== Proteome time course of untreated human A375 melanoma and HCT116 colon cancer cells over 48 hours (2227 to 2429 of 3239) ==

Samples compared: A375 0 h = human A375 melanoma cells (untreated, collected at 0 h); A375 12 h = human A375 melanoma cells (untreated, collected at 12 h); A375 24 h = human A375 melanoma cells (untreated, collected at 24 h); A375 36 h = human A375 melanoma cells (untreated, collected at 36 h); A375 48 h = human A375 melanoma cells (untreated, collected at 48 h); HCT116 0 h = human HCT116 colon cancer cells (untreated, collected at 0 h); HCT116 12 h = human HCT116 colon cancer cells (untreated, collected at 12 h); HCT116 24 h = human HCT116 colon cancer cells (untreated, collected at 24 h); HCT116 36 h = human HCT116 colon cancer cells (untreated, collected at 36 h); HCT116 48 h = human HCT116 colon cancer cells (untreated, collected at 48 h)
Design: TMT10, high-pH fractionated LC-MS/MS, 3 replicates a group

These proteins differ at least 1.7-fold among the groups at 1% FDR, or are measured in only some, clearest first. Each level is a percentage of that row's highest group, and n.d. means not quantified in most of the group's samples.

Gene name	Description	A375 0 h	A375 12 h	A375 24 h	A375 36 h	A375 48 h	HCT116 0 h	HCT116 12 h	HCT116 24 h	HCT116 36 h	HCT116 48 h
PPM1D	Protein phosphatase 1D	55	51	46	45	44	100	98	95	95	98
NR1D1	Nuclear receptor subfamily 1 group D member 1	53	39	29	29	35	100	77	60	49	60
FIRRM	FIGNL1-interacting regulator of recombination and mitosis	100	84	75	61	55	59	59	52	54	49
DENND4C	DENN domain-containing protein 4C	80	82	84	88	100	61	59	54	57	60
LPIN3	Phosphatidate phosphatase LPIN3	38	46	49	52	52	91	86	84	85	100
THBS4	Thrombospondin-4	54	66	52	39	39	76	100	63	52	40
GTF2F2	General transcription factor IIF subunit 2	56	63	74	68	68	73	81	100	89	90
OTUB1	Ubiquitin thioesterase OTUB1	79	80	88	100	94	69	53	51	51	59
FRMD3	FERM domain-containing protein 3	96	87	71	89	100	70	53	63	58	56
PGM2L1	Glucose 1,6-bisphosphate synthase	42	46	46	51	60	59	56	65	73	100
ABHD17B	Alpha/beta hydrolase domain-containing protein 17B	78	83	100	94	92	55	62	66	66	66
CHPT1	Cholinephosphotransferase 1	91	100	90	77	74	51	57	47	47	53
ORC2	Origin recognition complex subunit 2	56	53	58	55	56	84	87	92	95	100
HJURP	Holliday junction recognition protein	100	91	73	63	58	97	98	99	90	80
ARL13B	ADP-ribosylation factor-like protein 13B	97	99	98	94	100	59	56	67	68	71
TMEM120A	Transmembrane protein 120A	70	78	72	91	100	34	40	43	48	57
TIMELESS	Protein timeless homolog	100	93	80	66	53	85	88	86	88	83
SAMD9	Sterile alpha motif domain-containing protein 9	82	88	100	95	96	51	49	51	54	60
PPP1R14C	Protein phosphatase 1 regulatory subunit 14C	47	52	75	70	76	69	83	100	96	98
DHDDS	Dehydrodolichyl diphosphate synthase complex subunit DHDDS	76	68	51	44	43	100	91	61	55	52
SEC24A	Protein transport protein Sec24A	100	90	85	87	90	70	63	56	57	57
ERRFI1	ERBB receptor feedback inhibitor 1	63	52	50	50	50	100	95	80	80	69
GGPS1	Geranylgeranyl pyrophosphate synthase	98	85	90	96	100	67	55	53	53	54
RILPL1	RILP-like protein 1	58	61	68	82	100	57	58	58	64	64
CYFIP2	Cytoplasmic FMR1-interacting protein 2	48	53	55	62	61	69	80	87	94	100
RBM47	RNA-binding protein 47	50	59	63	63	69	65	71	83	91	100
NCOA7	Nuclear receptor coactivator 7	72	75	83	83	100	53	51	49	50	56
ZNF616	Zinc finger protein 616	46	58	42	47	46	65	84	100	85	82
PMVK	Phosphomevalonate kinase	94	97	99	98	100	71	64	58	58	56
GTPBP2	GTP-binding protein 2	63	65	77	85	100	51	57	50	50	44
CCNL2	Cyclin-L2	54	56	50	48	36	88	100	74	77	72
CCDC85C	Coiled-coil domain-containing protein 85C	37	41	41	40	41	88	100	93	98	95
RAB29	Ras-related protein Rab-7L1	83	83	89	92	100	60	65	57	60	64
KLF5	Krueppel-like factor 5	93	74	63	61	52	85	100	77	86	89
IFIH1	Interferon-induced helicase C domain-containing protein 1	53	55	53	58	63	70	71	74	90	100
TPM1	Tropomyosin alpha-1 chain	100	80	55	47	39	44	41	41	37	38
MAP9	Microtubule-associated protein 9	92	100	60	72	76	55	47	30	30	29
NPM3	Nucleoplasmin-3	54	52	50	49	50	95	83	100	87	89
POGK	Pogo transposable element with KRAB domain	100	90	79	75	70	70	65	59	60	55
FBXW11	F-box/WD repeat-containing protein 11	98	76	51	51	50	100	84	72	73	66
TIMM8A	Mitochondrial import inner membrane translocase subunit Tim8 A	68	45	100	71	83	66	46	54	45	54
PARPBP	PCNA-interacting partner	65	61	61	61	21	63	68	100	34	72
PDCD6	Programmed cell death protein 6	76	81	87	84	100	50	54	52	54	54
UQCC3	Ubiquinol-cytochrome-c reductase complex assembly factor 3	77	67	45	46	52	98	100	79	74	68
CEP350	Centrosome-associated protein 350	97	74	48	49	50	100	57	40	43	38
THAP11	THAP domain-containing protein 11	100	97	74	67	60	74	57	49	50	50
ARSA	Arylsulfatase A	35	38	51	63	100	32	37	29	24	34
COL5A1	Collagen alpha-1(V) chain	100	91	77	61	70	54	75	45	37	37
NIPSNAP3A	Protein NipSnap homolog 3A	84	79	90	90	100	65	59	57	60	62
GORASP1	Golgi reassembly-stacking protein 1	59	71	96	100	98	44	51	59	59	66
STARD4	StAR-related lipid transfer protein 4	39	47	63	82	87	56	67	80	98	100
ARMC9	LisH domain-containing protein ARMC9	100	98	88	88	87	80	60	43	44	45
ARHGDIB	Rho GDP-dissociation inhibitor 2	62	77	97	100	100	32	31	31	31	29
ZNF316	Zinc finger protein 316	94	72	41	42	39	100	68	47	47	44
RAD51C	DNA repair protein RAD51 homolog 3	63	64	47	45	39	100	92	87	89	69
MACROD1	ADP-ribose glycohydrolase MACROD1	53	55	58	69	100	75	75	78	85	97
TMSB4X	Thymosin beta-4	31	33	27	43	55	63	91	82	93	100
TEDC1	Tubulin epsilon and delta complex protein 1	89	69	55	49	45	100	87	69	70	64
PSD3	PH and SEC7 domain-containing protein 3	89	85	71	100	36	74	73	76	80	77
SDF2L1	Stromal cell-derived factor 2-like protein 1	59	57	57	60	61	92	89	94	100	94
IGSF3	Immunoglobulin superfamily member 3	56	57	61	66	71	71	72	76	86	100
STARD13	StAR-related lipid transfer protein 13	100	89	91	89	99	42	45	47	49	49
HIBCH	3-hydroxyisobutyryl-CoA hydrolase, mitochondrial	55	58	66	67	77	76	77	85	90	100
FZD6	Frizzled-6	64	61	54	58	58	100	91	86	90	90
TMEM43	Transmembrane protein 43	88	85	99	95	100	56	58	61	62	58
DAB2	Disabled homolog 2	89	88	96	96	100	52	46	40	45	48
MLEC	Malectin	54	69	94	98	75	53	70	89	87	100
SS18	Protein SSXT	91	81	99	95	100	39	49	51	48	47
PGPEP1	Pyroglutamyl-peptidase 1	65	53	64	78	100	64	53	45	55	58
NACC2	Nucleus accumbens-associated protein 2	52	66	77	70	74	54	70	88	91	100
DESI1	Desumoylating isopeptidase 1	92	77	64	65	67	100	85	63	60	51
ANKRD40	Ankyrin repeat domain-containing protein 40	79	72	57	57	57	98	100	84	81	73
IFT80	Intraflagellar transport protein 80 homolog	48	47	51	52	64	78	100	91	88	89
MSI2	RNA-binding protein Musashi homolog 2	47	47	62	66	77	75	90	89	92	100
IL6ST	Interleukin-6 receptor subunit beta	94	83	88	86	100	47	43	41	41	49
CLIC1	Chloride intracellular channel protein 1	57	65	74	73	77	79	83	100	95	94
GSTP1	Glutathione S-transferase P	54	68	95	94	100	50	56	73	77	86
TBCD	Tubulin-specific chaperone D	72	60	53	51	53	100	70	70	72	71
ARHGAP39	Rho GTPase-activating protein 39	64	70	57	53	50	84	100	87	86	93
RAB3IP	Rab-3A-interacting protein	45	61	57	64	56	76	79	88	97	100
PLXNB3	Plexin-B3	59	67	79	85	100	53	42	45	42	45
TOMM6	Mitochondrial import receptor subunit TOM6 homolog	71	53	42	41	46	100	72	68	62	45
ACTR1A	Alpha-centractin	61	78	93	100	84	52	63	73	77	84
TTC9C	Tetratricopeptide repeat protein 9C	61	69	86	87	100	54	62	69	73	76
SIRT2	NAD-dependent protein deacetylase sirtuin-2	81	84	84	90	100	67	62	53	55	51
POMP	Proteasome maturation protein	53	49	51	44	45	90	100	93	100	81
RILPL2	RILP-like protein 2	100	96	86	76	74	39	46	41	50	50
IRF2BP2	Interferon regulatory factor 2-binding protein 2	100	92	86	79	79	61	63	58	57	55
CHD6	Chromodomain-helicase-DNA-binding protein 6	73	81	91	95	100	56	60	61	67	69
EPHA1	Ephrin type-A receptor 1	61	47	43	44	46	81	86	83	84	100
GLB1L2	Beta-galactosidase-1-like protein 2	43	53	57	51	49	78	95	97	100	93
EPOP	Elongin BC and Polycomb repressive complex 2-associated protein	45	54	58	55	55	80	100	80	82	90
NME3	Nucleoside diphosphate kinase 3	41	49	45	70	63	80	86	74	79	100
FKBP7	Peptidyl-prolyl cis-trans isomerase FKBP7	20	29	42	42	45	48	68	97	92	100
G2E3	G2/M phase-specific E3 ubiquitin-protein ligase	75	77	64	55	49	88	94	100	99	89
EIF2A	Eukaryotic translation initiation factor 2A	94	99	100	93	90	60	61	63	59	55
CEP89	Centrosomal protein of 89 kDa	49	46	46	57	48	75	73	97	100	94
B4GALNT1	Beta-1,4 N-acetylgalactosaminyltransferase 1	84	100	98	91	75	62	57	51	55	64
G3BP2	Ras GTPase-activating protein-binding protein 2	56	60	67	61	59	74	91	100	95	90
TPT1	Translationally-controlled tumor protein	98	98	60	64	44	100	71	89	77	74
ASXL2	Putative Polycomb group protein ASXL2	91	94	100	96	99	66	58	55	59	57
USP25	Ubiquitin carboxyl-terminal hydrolase 25	63	58	58	58	69	100	94	95	98	98
ZFHX4	Zinc finger homeobox protein 4	92	93	100	99	93	48	63	50	50	51
CD55	Complement decay-accelerating factor	71	64	67	79	100	72	69	68	61	54
DCUN1D3	DCN1-like protein 3	62	54	50	48	49	90	90	82	89	100
PUS3	tRNA pseudouridine(38/39) synthase	100	92	94	84	84	71	56	55	58	56
FEM1B	Protein fem-1 homolog B	95	76	51	46	40	100	82	49	52	43
FDX1	Adrenodoxin, mitochondrial	73	71	51	62	59	98	97	93	100	100
TRMT61A	tRNA (adenine(58)-N(1))-methyltransferase catalytic subunit TRMT61A	100	94	92	80	75	60	60	56	51	51
APBB1	Amyloid beta precursor protein binding family B member 1	70	72	67	72	100	46	47	48	47	53
ITPRIP	Inositol 1,4,5-trisphosphate receptor-interacting protein	73	77	77	82	100	66	64	59	53	51
CENATAC	Centrosomal AT-AC splicing factor	44	52	59	48	44	64	82	100	96	97
KSR1	Kinase suppressor of Ras 1	39	62	100	78	46	40	93	64	64	92
MYCBP	c-Myc-binding protein	87	66	100	71	77	71	65	60	46	61
YBEY	Endoribonuclease YbeY	81	71	42	45	50	100	89	75	73	77
KIF2C	Kinesin-like protein KIF2C	100	86	70	57	53	99	100	96	89	76
ATXN7L3B	Ataxin-7-like protein 3B	100	96	65	77	80	57	64	48	46	51
KIF22	Kinesin-like protein KIF22	84	72	60	52	46	100	94	81	79	68
ARNT2	Aryl hydrocarbon receptor nuclear translocator 2	52	59	62	80	100	46	41	42	42	42
PUSL1	tRNA pseudouridine synthase-like 1	59	63	57	55	57	83	97	91	100	99
SLC30A7	Zinc transporter 7	95	91	98	98	100	58	56	58	57	59
SAP30L	Histone deacetylase complex subunit SAP30L	66	70	90	90	100	54	59	70	74	83
DDX18	ATP-dependent RNA helicase DDX18	57	60	65	62	59	79	72	100	70	77
AEBP2	Zinc finger protein AEBP2	100	86	72	63	55	96	90	73	74	67
BSG	Basigin	46	48	48	46	47	76	79	100	68	85
CLEC16A	Protein CLEC16A	71	80	80	100	45	58	65	73	68	69
DGCR8	Microprocessor complex subunit DGCR8	70	64	70	60	54	91	89	96	100	100
AKIRIN2	Akirin-2	100	85	81	66	52	96	91	88	87	79
TTF1	Transcription termination factor 1	100	94	89	79	74	74	72	65	65	58
RHOBTB3	Rho-related BTB domain-containing protein 3	50	51	44	51	53	75	76	98	97	100
CEP20	Centrosomal protein 20	40	46	37	41	43	100	79	97	81	92
GPX7	Glutathione peroxidase 7	87	85	86	88	100	49	47	35	41	44
SIPA1L1	Signal-induced proliferation-associated 1-like protein 1	55	55	51	52	50	98	92	99	100	98
CHSY1	Chondroitin sulfate synthase 1	98	100	98	96	89	80	75	59	56	55
RPF1	Ribosome production factor 1	73	69	65	59	55	96	100	97	98	91
PRR12	Proline-rich protein 12	90	92	100	93	91	58	60	56	61	55
IP6K2	Inositol hexakisphosphate kinase 2	50	51	50	50	54	86	89	98	100	92
YAP1	Transcriptional coactivator YAP1	80	74	68	64	56	100	94	80	82	82
PLD3	5'-3' exonuclease PLD3	70	55	51	65	75	100	92	82	89	98
TMEM97	Sigma intracellular receptor 2	100	99	98	92	86	57	55	57	58	58
CAMK2G	Calcium/calmodulin-dependent protein kinase type II subunit gamma	55	57	62	61	69	80	85	97	99	100
OSBPL1A	Oxysterol-binding protein-related protein 1	84	78	80	84	100	54	89	38	38	36
GSDME	Gasdermin-E	74	77	78	84	100	60	60	55	58	71
MICOS10	MICOS complex subunit MIC10	83	85	70	84	100	49	48	49	55	48
RNF167	E3 ubiquitin-protein ligase RNF167	77	84	96	100	91	55	47	47	52	59
STN1	CST complex subunit STN1	55	57	59	61	72	74	77	83	95	100
SORBS3	Vinexin	55	60	71	65	66	77	89	98	100	100
DLG5	Disks large homolog 5	57	62	62	62	64	86	97	96	99	100
EIF2AK1	Eukaryotic translation initiation factor 2-alpha kinase 1	54	54	55	55	58	82	99	100	98	83
PDCL	Phosducin-like protein	86	69	56	56	63	100	85	76	79	74
B4DLN1	Mitochondrial dicarboxylate carrier	53	57	59	60	67	82	86	90	96	100
LSM1	U6 snRNA-associated Sm-like protein LSm1	57	57	56	58	60	91	94	95	100	94
RAB3A	Ras-related protein Rab-3A	52	52	66	74	87	76	72	87	92	100
SIPA1L3	Signal-induced proliferation-associated 1-like protein 3	72	66	58	56	56	100	99	94	88	82
MTNAP1	Mitochondrial nucleoid-associated protein 1	51	52	55	54	61	90	63	95	91	100
SLC2A13	Proton myo-inositol cotransporter	62	64	77	83	100	51	52	61	56	67
CIT	Citron Rho-interacting kinase	100	90	74	64	65	66	63	57	58	55
PTDSS2	Phosphatidylserine synthase 2	72	66	63	62	57	100	97	90	92	87
SLC39A10	Zinc transporter ZIP10	65	56	59	63	77	76	71	75	83	100
PANK3	Pantothenate kinase 3	93	91	79	72	56	100	96	86	87	75
SIL1	Nucleotide exchange factor SIL1	54	57	75	83	100	70	75	78	80	76
MBTD1	MBT domain-containing protein 1	47	51	65	63	75	80	93	90	90	100
NAA38	N-alpha-acetyltransferase 38, NatC auxiliary subunit	77	68	63	59	57	100	95	81	81	79
CD9	CD9 antigen	50	50	51	55	60	88	45	100	64	99
POLR1G	DNA-directed RNA polymerase I subunit RPA34	63	64	54	58	60	100	98	96	91	77
VCP	Transitional endoplasmic reticulum ATPase	88	98	85	100	81	54	59	55	57	57
NAXE	NAD(P)H-hydrate epimerase	56	62	72	79	100	60	63	63	68	76
PPM1L	Protein phosphatase 1L	46	58	60	57	67	77	84	92	95	100
NCDN	Neurochondrin	100	84	86	79	73	69	64	61	60	51
FANCE	Fanconi anemia group E protein	62	65	58	52	50	95	92	92	100	94
DHTKD1	2-oxoadipate dehydrogenase complex component E1	82	75	84	86	100	59	57	54	57	64
CDR2L	Cerebellar degeneration-related protein 2-like	54	64	67	69	75	76	84	89	92	100
AP1AR	AP-1 complex-associated regulatory protein	49	48	54	51	53	83	92	100	99	93
PPP1R12B	Protein phosphatase 1 regulatory subunit 12B	78	82	88	91	100	49	49	58	59	62
H2BC21/H2BC11	Histone H2B type 2-E	21	47	90	92	94	25	41	91	90	100
FAM199X	Protein FAM199X	82	72	50	55	49	100	94	71	69	63
ARL5B	ADP-ribosylation factor-like protein 5B	83	63	43	48	52	100	65	69	63	68
TAF7	Transcription initiation factor TFIID subunit 7	94	100	82	80	79	61	62	53	54	50
HSPA2	Heat shock-related 70 kDa protein 2	79	85	90	85	100	58	61	54	59	63
AAMDC	Mth938 domain-containing protein	55	68	83	93	100	57	58	68	75	87
TRMU	Mitochondrial tRNA-specific 2-thiouridylase 1	78	70	60	60	57	100	91	86	86	79
GALT	Galactose-1-phosphate uridylyltransferase	61	59	66	76	100	64	58	53	62	84
CUL7	Cullin-7	60	56	63	66	79	81	84	85	94	100
RECQL4	ATP-dependent DNA helicase Q4	64	48	46	47	45	93	86	97	100	91
ACOX3	Peroxisomal acyl-coenzyme A oxidase 3	85	74	80	84	100	72	55	52	55	60
PSEN2	Presenilin-2	64	74	86	95	100	57	63	69	70	68
ACTL8	Actin-like protein 8	100	86	80	72	64	57	59	49	45	41
JADE1	Protein Jade-1	88	86	78	64	55	97	98	100	91	76
PRPF39	Pre-mRNA-processing factor 39	67	60	60	57	58	97	100	97	96	96
CDK2AP1	Cyclin-dependent kinase 2-associated protein 1	81	89	100	95	91	57	64	75	77	72
LACTB	Serine beta-lactamase-like protein LACTB, mitochondrial	57	51	53	55	62	82	84	86	90	100
FHIT	Bis(5'-adenosyl)-triphosphatase	54	53	51	47	44	88	96	95	94	100
COPZ1	Coatomer subunit zeta-1	59	74	100	88	98	52	74	92	90	89
ATG2A	Autophagy-related protein 2 homolog A	86	80	88	90	100	71	56	49	50	50
HOXB9	Homeobox protein Hox-B9	33	36	61	74	94	69	67	95	100	78
PLEKHA6	Pleckstrin homology domain-containing family A member 6	43	55	41	45	46	92	100	91	86	96
SHCBP1	SHC SH2 domain-binding protein 1	100	84	74	60	50	87	88	95	85	70
BCAP31	B-cell receptor-associated protein 31	71	80	69	100	59	49	51	54	53	55
CTSV	Cathepsin L2	26	44	31	38	41	58	69	84	94	100
SELENOO	Protein adenylyltransferase SelO, mitochondrial	53	51	54	57	58	87	93	92	100	91
TCIRG1	V-type proton ATPase 116 kDa subunit a 3	82	79	84	88	100	66	63	55	59	58
PKN3	Serine/threonine-protein kinase N3	49	52	50	57	57	85	97	93	99	100
FLYWCH2	FLYWCH family member 2	55	71	83	82	92	69	81	86	91	100